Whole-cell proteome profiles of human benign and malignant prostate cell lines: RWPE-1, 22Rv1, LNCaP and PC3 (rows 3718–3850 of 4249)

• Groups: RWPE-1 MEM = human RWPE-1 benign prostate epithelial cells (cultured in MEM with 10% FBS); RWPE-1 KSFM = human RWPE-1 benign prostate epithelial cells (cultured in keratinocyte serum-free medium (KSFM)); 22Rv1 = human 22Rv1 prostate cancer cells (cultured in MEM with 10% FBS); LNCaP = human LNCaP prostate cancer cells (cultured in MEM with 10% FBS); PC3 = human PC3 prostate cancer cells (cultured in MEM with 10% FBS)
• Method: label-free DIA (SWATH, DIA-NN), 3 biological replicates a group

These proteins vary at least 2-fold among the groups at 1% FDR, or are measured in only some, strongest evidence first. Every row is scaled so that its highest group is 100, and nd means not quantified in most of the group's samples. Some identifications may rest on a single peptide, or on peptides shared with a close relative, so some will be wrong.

VRK2 (Serine/threonine-protein kinase VRK2): RWPE-1 MEM = 74, RWPE-1 KSFM = 61, 22Rv1 = 100, LNCaP = 45, PC3 = 49; TCEA3 (Transcription elongation factor A protein 3): RWPE-1 MEM = nd, RWPE-1 KSFM = 35, 22Rv1 = 100, LNCaP = 40, PC3 = 55; MPP1 (55 kDa erythrocyte membrane protein): RWPE-1 MEM = 44, RWPE-1 KSFM = 49, 22Rv1 = 100, LNCaP = nd, PC3 = 53; DPM3 (Dolichol-phosphate mannosyltransferase subunit 3): RWPE-1 MEM = 50, RWPE-1 KSFM = 42, 22Rv1 = 100, LNCaP = 72, PC3 = 48; GLCCI1 (Glucocorticoid-induced transcript 1 protein): RWPE-1 MEM = 30, RWPE-1 KSFM = 54, 22Rv1 = nd, LNCaP = nd, PC3 = 100; SIPA1L2 (Signal-induced proliferation-associated 1-like protein 2): RWPE-1 MEM = 40, RWPE-1 KSFM = 47, 22Rv1 = 87, LNCaP = 60, PC3 = 100; ARRB1 (Beta-arrestin-1): RWPE-1 MEM = nd, RWPE-1 KSFM = nd, 22Rv1 = 30, LNCaP = 96, PC3 = 100; C7orf25 (UPF0415 protein C7orf25): RWPE-1 MEM = 39, RWPE-1 KSFM = 51, 22Rv1 = 86, LNCaP = 100, PC3 = 97; RAD51C (DNA repair protein RAD51 homolog 3): RWPE-1 MEM = nd, RWPE-1 KSFM = 38, 22Rv1 = 68, LNCaP = 100, PC3 = 61; GPALPP1 (GPALPP motifs-containing protein 1): RWPE-1 MEM = 78, RWPE-1 KSFM = 100, 22Rv1 = 73, LNCaP = 49, PC3 = 51; TMEM161A (Transmembrane protein 161A): RWPE-1 MEM = 43, RWPE-1 KSFM = 51, 22Rv1 = 100, LNCaP = 76, PC3 = 86; ABLIM3 (Actin-binding LIM protein 3): RWPE-1 MEM = 31, RWPE-1 KSFM = nd, 22Rv1 = nd, LNCaP = nd, PC3 = 100; ERBB2 (Receptor tyrosine-protein kinase erbB-2): RWPE-1 MEM = 75, RWPE-1 KSFM = 46, 22Rv1 = 51, LNCaP = 100, PC3 = 84; SLC4A4 (Electrogenic sodium bicarbonate cotransporter 1): RWPE-1 MEM = nd, RWPE-1 KSFM = nd, 22Rv1 = 34, LNCaP = 100, PC3 = 65; CHMP4A (Charged multivesicular body protein 4a): RWPE-1 MEM = 57, RWPE-1 KSFM = 42, 22Rv1 = 100, LNCaP = 76, PC3 = 98; ZNF281 (Zinc finger protein 281): RWPE-1 MEM = 100, RWPE-1 KSFM = 76, 22Rv1 = 41, LNCaP = nd, PC3 = 70; ELMO3 (Engulfment and cell motility protein 3): RWPE-1 MEM = 83, RWPE-1 KSFM = 100, 22Rv1 = 84, LNCaP = 56, PC3 = nd; KBTBD6 (Kelch repeat and BTB domain-containing protein 6): RWPE-1 MEM = 71, RWPE-1 KSFM = 100, 22Rv1 = 45, LNCaP = 57, PC3 = nd; GPX8 (Probable glutathione peroxidase 8): RWPE-1 MEM = 78, RWPE-1 KSFM = 76, 22Rv1 = nd, LNCaP = 56, PC3 = 100; OTUD7B (OTU domain-containing protein 7B): RWPE-1 MEM = 82, RWPE-1 KSFM = 88, 22Rv1 = 49, LNCaP = 82, PC3 = 100; CDCA5 (Sororin): RWPE-1 MEM = 39, RWPE-1 KSFM = 61, 22Rv1 = nd, LNCaP = nd, PC3 = 100.
FEZ2 (Fasciculation and elongation protein zeta-2): RWPE-1 MEM = 36, RWPE-1 KSFM = nd, 22Rv1 = 37, LNCaP = nd, PC3 = 100; APOBEC3G (DNA dC->dU-editing enzyme APOBEC-3G): RWPE-1 MEM = nd, RWPE-1 KSFM = 37, 22Rv1 = nd, LNCaP = 45, PC3 = 100; DENND6A (Protein DENND6A): RWPE-1 MEM = 55, RWPE-1 KSFM = 42, 22Rv1 = 100, LNCaP = 56, PC3 = 86; USP28 (Ubiquitin carboxyl-terminal hydrolase 28): RWPE-1 MEM = 77, RWPE-1 KSFM = 99, 22Rv1 = 49, LNCaP = 81, PC3 = 100; SPCS1 (Signal peptidase complex subunit 1): RWPE-1 MEM = 100, RWPE-1 KSFM = 96, 22Rv1 = 87, LNCaP = 58, PC3 = 41; BCL9L (B-cell CLL/lymphoma 9-like protein): RWPE-1 MEM = 100, RWPE-1 KSFM = 54, 22Rv1 = 45, LNCaP = 39, PC3 = 64; HIRA (Protein HIRA): RWPE-1 MEM = 39, RWPE-1 KSFM = 34, 22Rv1 = 100, LNCaP = 70, PC3 = 68; ERCC1 (DNA excision repair protein ERCC-1): RWPE-1 MEM = 63, RWPE-1 KSFM = 72, 22Rv1 = 68, LNCaP = 100, PC3 = 38; CLDND1 (Claudin domain-containing protein 1): RWPE-1 MEM = 100, RWPE-1 KSFM = 93, 22Rv1 = 49, LNCaP = 64, PC3 = 69; CDC37L1 (Hsp90 co-chaperone Cdc37-like 1): RWPE-1 MEM = 46, RWPE-1 KSFM = 52, 22Rv1 = 60, LNCaP = 100, PC3 = 50; VSIR (V-type immunoglobulin domain-containing suppressor of T-cell activation): RWPE-1 MEM = 100, RWPE-1 KSFM = 38, 22Rv1 = nd, LNCaP = nd, PC3 = nd; TMEM208 (Transmembrane protein 208): RWPE-1 MEM = 50, RWPE-1 KSFM = 53, 22Rv1 = 100, LNCaP = 56, PC3 = 42; SPPL2B (Signal peptide peptidase-like 2B): RWPE-1 MEM = 51, RWPE-1 KSFM = 47, 22Rv1 = 98, LNCaP = 87, PC3 = 100; PXMP4 (Peroxisomal membrane protein 4): RWPE-1 MEM = 97, RWPE-1 KSFM = 100, 22Rv1 = 66, LNCaP = nd, PC3 = nd; PCMTD2 (Protein-L-isoaspartate O-methyltransferase domain-containing protein 2): RWPE-1 MEM = nd, RWPE-1 KSFM = nd, 22Rv1 = 39, LNCaP = 55, PC3 = 100; MCRIP2 (MAPK regulated corepressor interacting protein 2): RWPE-1 MEM = nd, RWPE-1 KSFM = 35, 22Rv1 = 100, LNCaP = 57, PC3 = 52; PSMG4 (Proteasome assembly chaperone 4): RWPE-1 MEM = 39, RWPE-1 KSFM = 36, 22Rv1 = 100, LNCaP = 51, PC3 = 41; ENTPD6 (Ectonucleoside triphosphate diphosphohydrolase 6): RWPE-1 MEM = 40, RWPE-1 KSFM = nd, 22Rv1 = nd, LNCaP = 100, PC3 = 84; ARHGAP12 (Rho GTPase-activating protein 12): RWPE-1 MEM = 52, RWPE-1 KSFM = 45, 22Rv1 = 69, LNCaP = 46, PC3 = 100; POC1B (POC1 centriolar protein homolog B): RWPE-1 MEM = 73, RWPE-1 KSFM = 58, 22Rv1 = 100, LNCaP = 46, PC3 = nd; SAMD9L (Sterile alpha motif domain-containing protein 9-like): RWPE-1 MEM = nd, RWPE-1 KSFM = 43, 22Rv1 = 27, LNCaP = nd, PC3 = 100.
ULK3 (Serine/threonine-protein kinase ULK3): RWPE-1 MEM = 58, RWPE-1 KSFM = 56, 22Rv1 = 96, LNCaP = 100, PC3 = 39; MACROH2A2 (Core histone macro-H2A.2): RWPE-1 MEM = 32, RWPE-1 KSFM = 52, 22Rv1 = 43, LNCaP = 74, PC3 = 100; ASB9 (Ankyrin repeat and SOCS box protein 9): RWPE-1 MEM = nd, RWPE-1 KSFM = nd, 22Rv1 = 46, LNCaP = nd, PC3 = 100; CCNB2 (G2/mitotic-specific cyclin-B2): RWPE-1 MEM = 62, RWPE-1 KSFM = 100, 22Rv1 = 62, LNCaP = 43, PC3 = 96; CPE (Carboxypeptidase E): RWPE-1 MEM = nd, RWPE-1 KSFM = nd, 22Rv1 = 100, LNCaP = 60, PC3 = 38; MYO19 (Unconventional myosin-XIX): RWPE-1 MEM = 84, RWPE-1 KSFM = 100, 22Rv1 = 93, LNCaP = 56, PC3 = 46; ZNF618 (Zinc finger protein 618): RWPE-1 MEM = nd, RWPE-1 KSFM = nd, 22Rv1 = 100, LNCaP = 38, PC3 = nd; PARD6A (Partitioning defective 6 homolog alpha): RWPE-1 MEM = nd, RWPE-1 KSFM = nd, 22Rv1 = 100, LNCaP = 54, PC3 = 38; PHLDA2 (Pleckstrin homology-like domain family A member 2): RWPE-1 MEM = 80, RWPE-1 KSFM = 48, 22Rv1 = 58, LNCaP = nd, PC3 = 100; ST7 (Suppressor of tumorigenicity 7 protein): RWPE-1 MEM = 98, RWPE-1 KSFM = 100, 22Rv1 = 97, LNCaP = 50, PC3 = 80; KDF1 (Keratinocyte differentiation factor 1): RWPE-1 MEM = 90, RWPE-1 KSFM = 100, 22Rv1 = 47, LNCaP = 85, PC3 = nd; TLN2 (Talin-2): RWPE-1 MEM = 61, RWPE-1 KSFM = 57, 22Rv1 = 55, LNCaP = 44, PC3 = 100; IP6K1 (Inositol hexakisphosphate kinase 1): RWPE-1 MEM = 49, RWPE-1 KSFM = 72, 22Rv1 = 86, LNCaP = 77, PC3 = 100; TPM3 (Tropomyosin alpha-3 chain): RWPE-1 MEM = 67, RWPE-1 KSFM = 50, 22Rv1 = 66, LNCaP = 50, PC3 = 100; CIAO2B (Cytosolic iron-sulfur assembly component 2B): RWPE-1 MEM = 98, RWPE-1 KSFM = 100, 22Rv1 = 42, LNCaP = 66, PC3 = 86; HEATR5A (HEAT repeat-containing protein 5A): RWPE-1 MEM = 42, RWPE-1 KSFM = nd, 22Rv1 = 60, LNCaP = 59, PC3 = 100; ALG10 (Dol-P-Glc:Glc(2)Man(9)GlcNAc(2)-PP-Dol alpha-1,2-glucosyltransferase): RWPE-1 MEM = 60, RWPE-1 KSFM = 64, 22Rv1 = 100, LNCaP = 69, PC3 = 48; PTEN (Phosphatidylinositol 3,4,5-trisphosphate 3-phosphatase and dual-specificity protein phosphatase PTEN): RWPE-1 MEM = 61, RWPE-1 KSFM = 39, 22Rv1 = 100, LNCaP = nd, PC3 = nd; SVEP1 (Sushi, von Willebrand factor type A, EGF and pentraxin domain-containing protein 1): RWPE-1 MEM = 42, RWPE-1 KSFM = 100, 22Rv1 = nd, LNCaP = nd, PC3 = nd; MAP9 (Microtubule-associated protein 9): RWPE-1 MEM = nd, RWPE-1 KSFM = nd, 22Rv1 = 36, LNCaP = 100, PC3 = 52; TBC1D8 (TBC1 domain family member 8): RWPE-1 MEM = 42, RWPE-1 KSFM = 35, 22Rv1 = 43, LNCaP = 30, PC3 = 100.
TMEM9 (Proton-transporting V-type ATPase complex assembly regulator TMEM9): RWPE-1 MEM = 43, RWPE-1 KSFM = 56, 22Rv1 = 74, LNCaP = 68, PC3 = 100; ATF7IP (Activating transcription factor 7-interacting protein 1): RWPE-1 MEM = 100, RWPE-1 KSFM = 90, 22Rv1 = 67, LNCaP = 45, PC3 = 38; MKLN1 (Muskelin): RWPE-1 MEM = 49, RWPE-1 KSFM = 53, 22Rv1 = 100, LNCaP = 59, PC3 = 87; SPEN (Msx2-interacting protein): RWPE-1 MEM = 100, RWPE-1 KSFM = 83, 22Rv1 = 51, LNCaP = 37, PC3 = 54; PPM1H (Protein phosphatase 1H): RWPE-1 MEM = 45, RWPE-1 KSFM = 47, 22Rv1 = 69, LNCaP = 64, PC3 = 100; GPCPD1 (Glycerophosphocholine phosphodiesterase GPCPD1): RWPE-1 MEM = 54, RWPE-1 KSFM = 44, 22Rv1 = 53, LNCaP = 100, PC3 = 71; PEX13 (Peroxisomal membrane protein PEX13): RWPE-1 MEM = 96, RWPE-1 KSFM = 43, 22Rv1 = 71, LNCaP = 45, PC3 = 100; METTL8 (tRNA N(3)-cytidine methyltransferase METTL8, mitochondrial): RWPE-1 MEM = 43, RWPE-1 KSFM = 100, 22Rv1 = nd, LNCaP = 68, PC3 = 53; CHIC2 (Cysteine-rich hydrophobic domain-containing protein 2): RWPE-1 MEM = 100, RWPE-1 KSFM = 56, 22Rv1 = 69, LNCaP = 38, PC3 = 98; HPS3 (BLOC-2 complex member HPS3): RWPE-1 MEM = 43, RWPE-1 KSFM = 48, 22Rv1 = 75, LNCaP = 67, PC3 = 100; FBXO9 (F-box only protein 9): RWPE-1 MEM = 43, RWPE-1 KSFM = 46, 22Rv1 = 59, LNCaP = nd, PC3 = 100; SETMAR (Histone-lysine N-methyltransferase SETMAR): RWPE-1 MEM = 52, RWPE-1 KSFM = 40, 22Rv1 = 98, LNCaP = 100, PC3 = 58; ATAD2 (ATPase family AAA domain-containing protein 2): RWPE-1 MEM = 100, RWPE-1 KSFM = 84, 22Rv1 = 35, LNCaP = 74, PC3 = 33; CMC2 (COX assembly mitochondrial protein 2 homolog): RWPE-1 MEM = 42, RWPE-1 KSFM = 51, 22Rv1 = 100, LNCaP = 80, PC3 = 37; ESRRB/ESRRA (Steroid hormone receptor ERR2): RWPE-1 MEM = 100, RWPE-1 KSFM = 83, 22Rv1 = 43, LNCaP = 60, PC3 = 38; MUTYH (Adenine DNA glycosylase): RWPE-1 MEM = 37, RWPE-1 KSFM = 45, 22Rv1 = 63, LNCaP = 100, PC3 = 40; MLLT1 (Protein ENL): RWPE-1 MEM = 93, RWPE-1 KSFM = 79, 22Rv1 = 54, LNCaP = 100, PC3 = 48; OVCA2 (Esterase OVCA2): RWPE-1 MEM = 61, RWPE-1 KSFM = 48, 22Rv1 = 66, LNCaP = 100, PC3 = 48; CYB5R4 (Cytochrome b5 reductase 4): RWPE-1 MEM = 100, RWPE-1 KSFM = 44, 22Rv1 = 37, LNCaP = 29, PC3 = 44; FHL3 (Four and a half LIM domains protein 3): RWPE-1 MEM = 75, RWPE-1 KSFM = 80, 22Rv1 = nd, LNCaP = 38, PC3 = 100; EFR3A (Protein EFR3 homolog A): RWPE-1 MEM = 61, RWPE-1 KSFM = 44, 22Rv1 = 53, LNCaP = 68, PC3 = 100.
RXYLT1 (Ribitol-5-phosphate xylosyltransferase 1): RWPE-1 MEM = 54, RWPE-1 KSFM = 41, 22Rv1 = 91, LNCaP = 100, PC3 = nd; ATP5MK (ATP synthase F(0) complex subunit k, mitochondrial): RWPE-1 MEM = 92, RWPE-1 KSFM = 97, 22Rv1 = 95, LNCaP = 100, PC3 = 43; PITPNC1 (Cytoplasmic phosphatidylinositol transfer protein 1): RWPE-1 MEM = 39, RWPE-1 KSFM = 42, 22Rv1 = 49, LNCaP = nd, PC3 = 100; SRBD1 (S1 RNA-binding domain-containing protein 1): RWPE-1 MEM = 76, RWPE-1 KSFM = 100, 22Rv1 = 47, LNCaP = 65, PC3 = 64; RBKS (Ribokinase): RWPE-1 MEM = 49, RWPE-1 KSFM = 67, 22Rv1 = 100, LNCaP = 100, PC3 = 72; DDX3Y (ATP-dependent RNA helicase DDX3Y): RWPE-1 MEM = nd, RWPE-1 KSFM = nd, 22Rv1 = 53, LNCaP = 100, PC3 = nd; GALNT6 (Polypeptide N-acetylgalactosaminyltransferase 6): RWPE-1 MEM = 40, RWPE-1 KSFM = 35, 22Rv1 = nd, LNCaP = nd, PC3 = 100; AGA (N(4)-(beta-N-acetylglucosaminyl)-L-asparaginase): RWPE-1 MEM = 54, RWPE-1 KSFM = 49, 22Rv1 = 85, LNCaP = 86, PC3 = 100; TMSB10 (Thymosin beta-10): RWPE-1 MEM = 90, RWPE-1 KSFM = 50, 22Rv1 = 92, LNCaP = nd, PC3 = 100; XPC (DNA repair protein complementing XP-C cells): RWPE-1 MEM = 64, RWPE-1 KSFM = 100, 22Rv1 = 77, LNCaP = 54, PC3 = 39; GBP1 (Guanylate-binding protein 1): RWPE-1 MEM = 100, RWPE-1 KSFM = 43, 22Rv1 = 59, LNCaP = 39, PC3 = 50; MAFF (Transcription factor MafF): RWPE-1 MEM = 99, RWPE-1 KSFM = 46, 22Rv1 = 47, LNCaP = nd, PC3 = 100; HDAC4 (Histone deacetylase 4): RWPE-1 MEM = 42, RWPE-1 KSFM = 50, 22Rv1 = nd, LNCaP = 40, PC3 = 100; STIM2 (Stromal interaction molecule 2): RWPE-1 MEM = 66, RWPE-1 KSFM = 57, 22Rv1 = 39, LNCaP = 43, PC3 = 100; SRP19 (Signal recognition particle 19 kDa protein): RWPE-1 MEM = 97, RWPE-1 KSFM = 83, 22Rv1 = 49, LNCaP = 67, PC3 = 100; PMS1 (PMS1 protein homolog 1): RWPE-1 MEM = 44, RWPE-1 KSFM = 62, 22Rv1 = 84, LNCaP = 100, PC3 = 59; ARHGAP45 (Rho GTPase-activating protein 45): RWPE-1 MEM = nd, RWPE-1 KSFM = 38, 22Rv1 = nd, LNCaP = nd, PC3 = 100; SYNPO (Synaptopodin): RWPE-1 MEM = 100, RWPE-1 KSFM = nd, 22Rv1 = nd, LNCaP = nd, PC3 = 38; MANEA (Glycoprotein endo-alpha-1,2-mannosidase): RWPE-1 MEM = 57, RWPE-1 KSFM = 55, 22Rv1 = 62, LNCaP = 100, PC3 = 39; HMGCS2 (Hydroxymethylglutaryl-CoA synthase, mitochondrial): RWPE-1 MEM = nd, RWPE-1 KSFM = nd, 22Rv1 = 32, LNCaP = 100, PC3 = nd; ARHGEF10L (Rho guanine nucleotide exchange factor 10-like protein): RWPE-1 MEM = 47, RWPE-1 KSFM = 59, 22Rv1 = 100, LNCaP = 33, PC3 = 43.
BAG1 (BAG family molecular chaperone regulator 1): RWPE-1 MEM = 71, RWPE-1 KSFM = 59, 22Rv1 = 100, LNCaP = 81, PC3 = 50; HAUS8 (HAUS augmin-like complex subunit 8): RWPE-1 MEM = 44, RWPE-1 KSFM = 51, 22Rv1 = 58, LNCaP = 74, PC3 = 100; IRF9 (Interferon regulatory factor 9): RWPE-1 MEM = 41, RWPE-1 KSFM = nd, 22Rv1 = nd, LNCaP = nd, PC3 = 100; RPS6KA4 (Ribosomal protein S6 kinase alpha-4): RWPE-1 MEM = 76, RWPE-1 KSFM = 78, 22Rv1 = 52, LNCaP = 46, PC3 = 100; CCM2 (Cerebral cavernous malformations 2 protein): RWPE-1 MEM = 43, RWPE-1 KSFM = 51, 22Rv1 = 69, LNCaP = 60, PC3 = 100; BCAS2 (Pre-mRNA-splicing factor SPF27): RWPE-1 MEM = 100, RWPE-1 KSFM = 85, 22Rv1 = 62, LNCaP = 47, PC3 = 59; C1D (Nuclear nucleic acid-binding protein C1D): RWPE-1 MEM = 100, RWPE-1 KSFM = 100, 22Rv1 = 75, LNCaP = 53, PC3 = 48; ZC3H8 (Zinc finger CCCH domain-containing protein 8): RWPE-1 MEM = 72, RWPE-1 KSFM = 100, 22Rv1 = 33, LNCaP = nd, PC3 = nd; SDHC (Succinate dehydrogenase cytochrome b560 subunit, mitochondrial): RWPE-1 MEM = 84, RWPE-1 KSFM = 72, 22Rv1 = 100, LNCaP = 78, PC3 = 45; MAP1LC3A (Microtubule-associated protein 1 light chain 3 alpha): RWPE-1 MEM = 100, RWPE-1 KSFM = 32, 22Rv1 = 83, LNCaP = 57, PC3 = 50; SH2D4A (SH2 domain-containing protein 4A): RWPE-1 MEM = 85, RWPE-1 KSFM = 47, 22Rv1 = 85, LNCaP = 100, PC3 = 57; PBX1 (Pre-B-cell leukemia transcription factor 1): RWPE-1 MEM = 100, RWPE-1 KSFM = 75, 22Rv1 = nd, LNCaP = nd, PC3 = 48; LYSMD1 (LysM and putative peptidoglycan-binding domain-containing protein 1): RWPE-1 MEM = 60, RWPE-1 KSFM = 67, 22Rv1 = 100, LNCaP = 68, PC3 = 37; RBIS (Ribosomal biogenesis factor): RWPE-1 MEM = 58, RWPE-1 KSFM = 43, 22Rv1 = 52, LNCaP = 69, PC3 = 100; ACTBL2 (Beta-actin-like protein 2): RWPE-1 MEM = 73, RWPE-1 KSFM = 63, 22Rv1 = 77, LNCaP = 47, PC3 = 100; SMG7 (Nonsense-mediated mRNA decay factor SMG7): RWPE-1 MEM = 72, RWPE-1 KSFM = 55, 22Rv1 = 83, LNCaP = 46, PC3 = 100; CBLB (E3 ubiquitin-protein ligase CBL-B): RWPE-1 MEM = 68, RWPE-1 KSFM = 44, 22Rv1 = 60, LNCaP = nd, PC3 = 100; SSNA1 (Microtubule nucleation factor SSNA1): RWPE-1 MEM = nd, RWPE-1 KSFM = nd, 22Rv1 = 43, LNCaP = 100, PC3 = nd; KDM5B (Lysine-specific demethylase 5B): RWPE-1 MEM = 89, RWPE-1 KSFM = 100, 22Rv1 = 60, LNCaP = 39, PC3 = 87; MPP7 (MAGUK p55 subfamily member 7): RWPE-1 MEM = 98, RWPE-1 KSFM = 100, 22Rv1 = 46, LNCaP = 59, PC3 = 62; PSMC3IP (Homologous-pairing protein 2 homolog): RWPE-1 MEM = 33, RWPE-1 KSFM = 48, 22Rv1 = 100, LNCaP = 68, PC3 = 60.
JUND (Transcription factor JunD): RWPE-1 MEM = 100, RWPE-1 KSFM = 78, 22Rv1 = 34, LNCaP = nd, PC3 = 82; BLOC1S5 (Biogenesis of lysosome-related organelles complex 1 subunit 5): RWPE-1 MEM = 60, RWPE-1 KSFM = 43, 22Rv1 = 93, LNCaP = 62, PC3 = 100; SNIP1 (Smad nuclear-interacting protein 1): RWPE-1 MEM = 100, RWPE-1 KSFM = 73, 22Rv1 = 56, LNCaP = 42, PC3 = 66; KPNA4 (Importin subunit alpha-3): RWPE-1 MEM = 56, RWPE-1 KSFM = 53, 22Rv1 = 82, LNCaP = 49, PC3 = 100; MACO1 (Macoilin): RWPE-1 MEM = 100, RWPE-1 KSFM = 75, 22Rv1 = 75, LNCaP = 42, PC3 = 89; PPM1E (Protein phosphatase 1E): RWPE-1 MEM = nd, RWPE-1 KSFM = nd, 22Rv1 = 100, LNCaP = 42, PC3 = nd; TBC1D22A (TBC1 domain family member 22A): RWPE-1 MEM = 59, RWPE-1 KSFM = 49, 22Rv1 = 76, LNCaP = 51, PC3 = 100.